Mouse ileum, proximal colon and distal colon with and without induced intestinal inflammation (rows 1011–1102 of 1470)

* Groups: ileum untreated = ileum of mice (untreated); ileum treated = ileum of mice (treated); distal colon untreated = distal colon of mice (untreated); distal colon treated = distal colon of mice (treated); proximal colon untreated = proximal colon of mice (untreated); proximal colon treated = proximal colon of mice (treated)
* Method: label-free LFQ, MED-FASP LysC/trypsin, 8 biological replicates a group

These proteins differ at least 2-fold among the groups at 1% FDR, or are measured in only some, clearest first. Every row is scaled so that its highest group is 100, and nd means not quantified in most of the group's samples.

* Caldesmon 1 (Cald1): ileum untreated = 40, ileum treated = 41, distal colon untreated = 78, distal colon treated = 100, proximal colon untreated = 55, proximal colon treated = 88
* 6-phosphofructo-2-kinase/fructose-2,6-bisphosphatase 4 (Pfkfb4): ileum untreated = 98, ileum treated = 100, distal colon untreated = 55, distal colon treated = 51, proximal colon untreated = 56, proximal colon treated = 43
* Protein SCO2 homolog, mitochondrial (Sco2): ileum untreated = 84, ileum treated = 100, distal colon untreated = 72, distal colon treated = 43, proximal colon untreated = 73, proximal colon treated = 60
* Guanylate-binding protein 5 (Gbp5): ileum untreated = 20, ileum treated = 30, distal colon untreated = 15, distal colon treated = 75, proximal colon untreated = nd, proximal colon treated = 100
* Neurocalcin-delta (Ncald): ileum untreated = 46, ileum treated = 50, distal colon untreated = 85, distal colon treated = 100, proximal colon untreated = 82, proximal colon treated = 93
* Coiled-coil domain-containing protein 86 (Ccdc86): ileum untreated = 68, ileum treated = 100, distal colon untreated = 22, distal colon treated = 19, proximal colon untreated = nd, proximal colon treated = 14
* Carboxypeptidase N subunit 2 (Cpn2): ileum untreated = 37, ileum treated = 30, distal colon untreated = 30, distal colon treated = 93, proximal colon untreated = 34, proximal colon treated = 100
* 2'-5'-oligoadenylate synthase-like protein 1 (Oasl1): ileum untreated = 100, ileum treated = 79, distal colon untreated = 40, distal colon treated = 67, proximal colon untreated = 55, proximal colon treated = 57
* Lymphocyte-specific helicase (Hells): ileum untreated = 100, ileum treated = 72, distal colon untreated = 38, distal colon treated = nd, proximal colon untreated = 40, proximal colon treated = 45
* Cell surface A33 antigen (Gpa33): ileum untreated = 47, ileum treated = 57, distal colon untreated = 93, distal colon treated = 100, proximal colon untreated = 66, proximal colon treated = 68
* CD63 antigen (Cd63): ileum untreated = 34, ileum treated = 13, distal colon untreated = 37, distal colon treated = 100, proximal colon untreated = 55, proximal colon treated = 75
* Signal peptidase complex catalytic subunit SEC11C (Sec11c): ileum untreated = 100, ileum treated = 95, distal colon untreated = 50, distal colon treated = 49, proximal colon untreated = 63, proximal colon treated = 51
* ATP-binding cassette sub-family D member 1 (Abcd1): ileum untreated = 94, ileum treated = 100, distal colon untreated = 44, distal colon treated = 59, proximal colon untreated = 38, proximal colon treated = 45
* Protein tweety homolog 3 (Ttyh3): ileum untreated = 80, ileum treated = 100, distal colon untreated = nd, distal colon treated = 33, proximal colon untreated = nd, proximal colon treated = nd
* Keratinocyte-associated transmembrane protein 2 (Kct2): ileum untreated = 40, ileum treated = 41, distal colon untreated = 83, distal colon treated = 65, proximal colon untreated = 100, proximal colon treated = 81
* Origin recognition complex subunit 4 (Orc4): ileum untreated = 100, ileum treated = 70, distal colon untreated = 62, distal colon treated = 37, proximal colon untreated = 54, proximal colon treated = nd
* Cysteine and glycine-rich protein 2 (Csrp2): ileum untreated = 52, ileum treated = 39, distal colon untreated = 77, distal colon treated = 100, proximal colon untreated = 83, proximal colon treated = 77
* F-box only protein 21 (Fbxo21): ileum untreated = 52, ileum treated = 48, distal colon untreated = 88, distal colon treated = 47, proximal colon untreated = 100, proximal colon treated = 63
* Cytochrome c oxidase subunit 1 (Mtco1): ileum untreated = 19, ileum treated = 20, distal colon untreated = 37, distal colon treated = 100, proximal colon untreated = 65, proximal colon treated = 47
* Multifunctional procollagen lysine hydroxylase and glycosyltransferase LH3 (Plod3): ileum untreated = 60, ileum treated = 50, distal colon untreated = 46, distal colon treated = 87, proximal colon untreated = 50, proximal colon treated = 100
* Potassium-transporting ATPase alpha chain 2 (Atp12a): ileum untreated = 55, ileum treated = 33, distal colon untreated = 84, distal colon treated = 100, proximal colon untreated = 32, proximal colon treated = 17
* Cyclin-dependent kinase 6 (Cdk6): ileum untreated = 79, ileum treated = 64, distal colon untreated = 68, distal colon treated = 42, proximal colon untreated = 100, proximal colon treated = 64
* Acyl-Coenzyme A dehydrogenase family, member 12 (Acad12): ileum untreated = 44, ileum treated = 50, distal colon untreated = 81, distal colon treated = 67, proximal colon untreated = 100, proximal colon treated = 71
* 5'-AMP-activated protein kinase subunit gamma-2 (Prkag2): ileum untreated = 72, ileum treated = 52, distal colon untreated = 45, distal colon treated = 44, proximal colon untreated = 100, proximal colon treated = 59
* Immunoglobulin kappa constant (Igkc): ileum untreated = 100, ileum treated = 83, distal colon untreated = 41, distal colon treated = 34, proximal colon untreated = 39, proximal colon treated = 35
* ATP-dependent translocase ABCB1 (Abcb1a): ileum untreated = 82, ileum treated = 100, distal colon untreated = 45, distal colon treated = 36, proximal colon untreated = 76, proximal colon treated = 56
* Ras-related protein Rab-25 (Rab25): ileum untreated = 46, ileum treated = 45, distal colon untreated = 100, distal colon treated = 75, proximal colon untreated = 66, proximal colon treated = 65
* Serine protease inhibitor A3M (Serpina3m): ileum untreated = 50, ileum treated = 30, distal colon untreated = 37, distal colon treated = 100, proximal colon untreated = 22, proximal colon treated = 71
* ETS homologous factor (Ehf): ileum untreated = 51, ileum treated = 48, distal colon untreated = 84, distal colon treated = 61, proximal colon untreated = 100, proximal colon treated = 68
* Alpha-1-antitrypsin 1-4 (Serpina1d): ileum untreated = 47, ileum treated = 37, distal colon untreated = 49, distal colon treated = 100, proximal colon untreated = 53, proximal colon treated = 92
* Transmembrane protein 45B (Tmem45b): ileum untreated = 34, ileum treated = 49, distal colon untreated = 62, distal colon treated = 100, proximal colon untreated = 64, proximal colon treated = 60
* Protein S100-A13 (S100a13): ileum untreated = 59, ileum treated = 40, distal colon untreated = 91, distal colon treated = 86, proximal colon untreated = 100, proximal colon treated = 88
* Calpain-9 (Capn9): ileum untreated = 38, ileum treated = 39, distal colon untreated = 86, distal colon treated = 91, proximal colon untreated = 55, proximal colon treated = 100
* Histone H2B type 2-E (H2bc21): ileum untreated = 100, ileum treated = 58, distal colon untreated = 57, distal colon treated = 24, proximal colon untreated = 86, proximal colon treated = 28
* Stomatin (Stom): ileum untreated = 86, ileum treated = 100, distal colon untreated = 46, distal colon treated = 90, proximal colon untreated = 39, proximal colon treated = 78
* Glutathione S-transferase (Gsta1): ileum untreated = 84, ileum treated = 100, distal colon untreated = 39, distal colon treated = 31, proximal colon untreated = 59, proximal colon treated = 41
* Charged multivesicular body protein 1B1 (Chmp1b1): ileum untreated = 38, ileum treated = 51, distal colon untreated = 52, distal colon treated = 100, proximal colon untreated = 58, proximal colon treated = 71
* DNA mismatch repair protein Msh6 (Msh6): ileum untreated = 90, ileum treated = 100, distal colon untreated = 71, distal colon treated = 45, proximal colon untreated = 70, proximal colon treated = 60
* Tensin-1 (Tns1): ileum untreated = 39, ileum treated = 39, distal colon untreated = 74, distal colon treated = 100, proximal colon untreated = 62, proximal colon treated = 56
* N(G),N(G)-dimethylarginine dimethylaminohydrolase 1 (Ddah1): ileum untreated = 45, ileum treated = 56, distal colon untreated = 53, distal colon treated = 60, proximal colon untreated = 100, proximal colon treated = 99
* Cancer-related nucleoside-triphosphatase homolog (Ntpcr): ileum untreated = 49, ileum treated = 48, distal colon untreated = 98, distal colon treated = 82, proximal colon untreated = 100, proximal colon treated = 87
* Peroxisomal bifunctional enzyme (Ehhadh): ileum untreated = 87, ileum treated = 100, distal colon untreated = 52, distal colon treated = 50, proximal colon untreated = 91, proximal colon treated = 62
* 5-hydroxyisourate hydrolase (Urah): ileum untreated = 62, ileum treated = 44, distal colon untreated = 91, distal colon treated = 100, proximal colon untreated = 66, proximal colon treated = 80
* Peptidyl-prolyl cis-trans isomerase FKBP5 (Fkbp5): ileum untreated = 47, ileum treated = 62, distal colon untreated = 53, distal colon treated = 83, proximal colon untreated = 100, proximal colon treated = 97
* Dual specificity mitogen-activated protein kinase kinase 6 (Map2k6): ileum untreated = 49, ileum treated = 55, distal colon untreated = 100, distal colon treated = 95, proximal colon untreated = 77, proximal colon treated = 65
* Arf-GAP with Rho-GAP domain, ANK repeat and PH domain-containing protein 1 (Arap1): ileum untreated = 53, ileum treated = 49, distal colon untreated = 88, distal colon treated = 72, proximal colon untreated = 87, proximal colon treated = 100
* CAR-like soluble protein (Gm1123): ileum untreated = 79, ileum treated = 100, distal colon untreated = 72, distal colon treated = 44, proximal colon untreated = 50, proximal colon treated = 54
* Protein FAM3A (Fam3a): ileum untreated = 39, ileum treated = 43, distal colon untreated = 100, distal colon treated = 73, proximal colon untreated = 64, proximal colon treated = 62
* Sorting nexin-4 (Snx4): ileum untreated = 96, ileum treated = 100, distal colon untreated = 59, distal colon treated = 49, proximal colon untreated = 83, proximal colon treated = 81
* Acyl-CoA:lysophosphatidylglycerol acyltransferase 1 (Lpgat1): ileum untreated = 100, ileum treated = 87, distal colon untreated = 45, distal colon treated = 40, proximal colon untreated = 70, proximal colon treated = 64
* Neuropilin-2 (Nrp2): ileum untreated = 49, ileum treated = 51, distal colon untreated = 100, distal colon treated = 80, proximal colon untreated = 96, proximal colon treated = 94
* PDZ domain-containing protein GIPC1 (Gipc1): ileum untreated = 38, ileum treated = 30, distal colon untreated = 69, distal colon treated = 87, proximal colon untreated = 62, proximal colon treated = 100
* Secernin-3 (Scrn3): ileum untreated = 38, ileum treated = 51, distal colon untreated = 100, distal colon treated = 51, proximal colon untreated = 42, proximal colon treated = 41
* Battenin (Cln3): ileum untreated = 38, ileum treated = 47, distal colon untreated = 63, distal colon treated = 100, proximal colon untreated = 70, proximal colon treated = 74
* Cathepsin S (Ctss): ileum untreated = 59, ileum treated = 57, distal colon untreated = 49, distal colon treated = 100, proximal colon untreated = 36, proximal colon treated = 63
* Immunoglobulin kappa variable 5-48 (Igkv5-48): ileum untreated = nd, ileum treated = 100, distal colon untreated = nd, distal colon treated = 13, proximal colon untreated = nd, proximal colon treated = 17
* Peptidyl-prolyl cis-trans isomerase C (Ppic): ileum untreated = 43, ileum treated = 39, distal colon untreated = 63, distal colon treated = 86, proximal colon untreated = 53, proximal colon treated = 100
* Ragulator complex protein LAMTOR1 (Lamtor1): ileum untreated = 37, ileum treated = 45, distal colon untreated = 68, distal colon treated = 100, proximal colon untreated = 56, proximal colon treated = 88
* Squalene synthase (Fdft1): ileum untreated = 96, ileum treated = 100, distal colon untreated = 48, distal colon treated = 62, proximal colon untreated = 40, proximal colon treated = 45
* Cofilin-2 (Cfl2): ileum untreated = 42, ileum treated = 44, distal colon untreated = 57, distal colon treated = 100, proximal colon untreated = 44, proximal colon treated = 51
* Collagen alpha-1(IV) chain (Col4a1): ileum untreated = 49, ileum treated = 33, distal colon untreated = 17, distal colon treated = 100, proximal colon untreated = 27, proximal colon treated = 48
* Protein enabled homolog (Enah): ileum untreated = 40, ileum treated = nd, distal colon untreated = 71, distal colon treated = 100, proximal colon untreated = 37, proximal colon treated = 60
* Inhibitor of nuclear factor kappa-B kinase-interacting protein (Ikbip): ileum untreated = 36, ileum treated = 35, distal colon untreated = 30, distal colon treated = 56, proximal colon untreated = 45, proximal colon treated = 100
* von Willebrand factor (Vwf): ileum untreated = 100, ileum treated = 94, distal colon untreated = 37, distal colon treated = 60, proximal colon untreated = 51, proximal colon treated = 57
* Cytochrome P450 4F3 (Cyp4f3): ileum untreated = 100, ileum treated = 57, distal colon untreated = nd, distal colon treated = 74, proximal colon untreated = 34, proximal colon treated = 75
* WD repeat domain 36 (Wdr36): ileum untreated = 100, ileum treated = 99, distal colon untreated = 49, distal colon treated = 48, proximal colon untreated = 52, proximal colon treated = 75
* Intercellular adhesion molecule 1 (Icam1): ileum untreated = 76, ileum treated = 63, distal colon untreated = 37, distal colon treated = 100, proximal colon untreated = 66, proximal colon treated = 99
* Collagen alpha-2(IV) chain (Col4a2): ileum untreated = 45, ileum treated = 41, distal colon untreated = 31, distal colon treated = 100, proximal colon untreated = 46, proximal colon treated = 76
* Immunoglobulin heavy variable 1-81 (Ighv1-81): ileum untreated = 79, ileum treated = 100, distal colon untreated = 21, distal colon treated = 30, proximal colon untreated = 27, proximal colon treated = 24
* Stromal interaction molecule 2 (Stim2): ileum untreated = 55, ileum treated = 43, distal colon untreated = 68, distal colon treated = 47, proximal colon untreated = 100, proximal colon treated = 60
* Golgi reassembly-stacking protein 2 (Gorasp2): ileum untreated = 50, ileum treated = 56, distal colon untreated = 79, distal colon treated = 67, proximal colon untreated = 100, proximal colon treated = 78
* Glucose-6-phosphatase 3 (G6pc3): ileum untreated = 44, ileum treated = 46, distal colon untreated = 87, distal colon treated = 95, proximal colon untreated = 100, proximal colon treated = 80
* Serine protease 30 (Prss30): ileum untreated = 52, ileum treated = 51, distal colon untreated = 50, distal colon treated = 40, proximal colon untreated = 100, proximal colon treated = 93
* Transient receptor potential cation channel subfamily M member 4 (Trpm4): ileum untreated = 91, ileum treated = 92, distal colon untreated = 61, distal colon treated = 45, proximal colon untreated = 100, proximal colon treated = 73
* Major prion protein (Prnp): ileum untreated = 31, ileum treated = 32, distal colon untreated = 58, distal colon treated = 79, proximal colon untreated = 100, proximal colon treated = 72
* Glutathione peroxidase 3 (Gpx3): ileum untreated = 97, ileum treated = 56, distal colon untreated = 55, distal colon treated = 100, proximal colon untreated = 37, proximal colon treated = 70
* High mobility group protein HMG-I/HMG-Y (Hmga1): ileum untreated = 100, ileum treated = 70, distal colon untreated = 58, distal colon treated = 39, proximal colon untreated = 75, proximal colon treated = 38
* Receptor tyrosine-protein kinase erbB-3 (Erbb3): ileum untreated = 100, ileum treated = 100, distal colon untreated = 54, distal colon treated = 52, proximal colon untreated = 56, proximal colon treated = 49
* ERO1-like protein beta (Ero1b): ileum untreated = 100, ileum treated = 84, distal colon untreated = 42, distal colon treated = 50, proximal colon untreated = 59, proximal colon treated = 45
* Guanylyl cyclase C (Gucy2c): ileum untreated = 86, ileum treated = 100, distal colon untreated = 49, distal colon treated = 63, proximal colon untreated = 76, proximal colon treated = 74
* Potassium voltage-gated channel subfamily KQT member 1 (Kcnq1): ileum untreated = 59, ileum treated = 43, distal colon untreated = 68, distal colon treated = 38, proximal colon untreated = 100, proximal colon treated = 59
* Integrin alpha-2 (Itga2): ileum untreated = 73, ileum treated = 77, distal colon untreated = 60, distal colon treated = 38, proximal colon untreated = 100, proximal colon treated = 100
* Stress-associated endoplasmic reticulum protein 1 (Serp1/Serp2): ileum untreated = 100, ileum treated = 40, distal colon untreated = nd, distal colon treated = 34, proximal colon untreated = 60, proximal colon treated = 34
* Unconventional myosin-Ib (Myo1b): ileum untreated = 52, ileum treated = 49, distal colon untreated = 65, distal colon treated = 73, proximal colon untreated = 100, proximal colon treated = 98
* Peroxisomal membrane protein PEX16 (Pex16): ileum untreated = 100, ileum treated = 93, distal colon untreated = 59, distal colon treated = 54, proximal colon untreated = 59, proximal colon treated = 44
* Fibrillin-1 (Fbn1): ileum untreated = 42, ileum treated = 27, distal colon untreated = 47, distal colon treated = 100, proximal colon untreated = 28, proximal colon treated = 29
* Alpha/beta hydrolase domain-containing protein 17B (Abhd17b): ileum untreated = 47, ileum treated = 48, distal colon untreated = 56, distal colon treated = 72, proximal colon untreated = 100, proximal colon treated = 92
* Arylsulfatase B (Arsb): ileum untreated = 45, ileum treated = 35, distal colon untreated = 52, distal colon treated = 56, proximal colon untreated = 69, proximal colon treated = 100
* Microtubule-associated protein 1B (Map1b): ileum untreated = 49, ileum treated = 40, distal colon untreated = 57, distal colon treated = 100, proximal colon untreated = 65, proximal colon treated = 74
* 3-ketoacyl-CoA thiolase, mitochondrial (Acaa2): ileum untreated = 45, ileum treated = 54, distal colon untreated = 67, distal colon treated = 59, proximal colon untreated = 100, proximal colon treated = 78
* StAR-related lipid transfer protein 4 (Stard4): ileum untreated = 98, ileum treated = 100, distal colon untreated = 68, distal colon treated = 50, proximal colon untreated = 66, proximal colon treated = 52
* Lactoperoxidase (Lpo): ileum untreated = nd, ileum treated = nd, distal colon untreated = 23, distal colon treated = 55, proximal colon untreated = 100, proximal colon treated = 60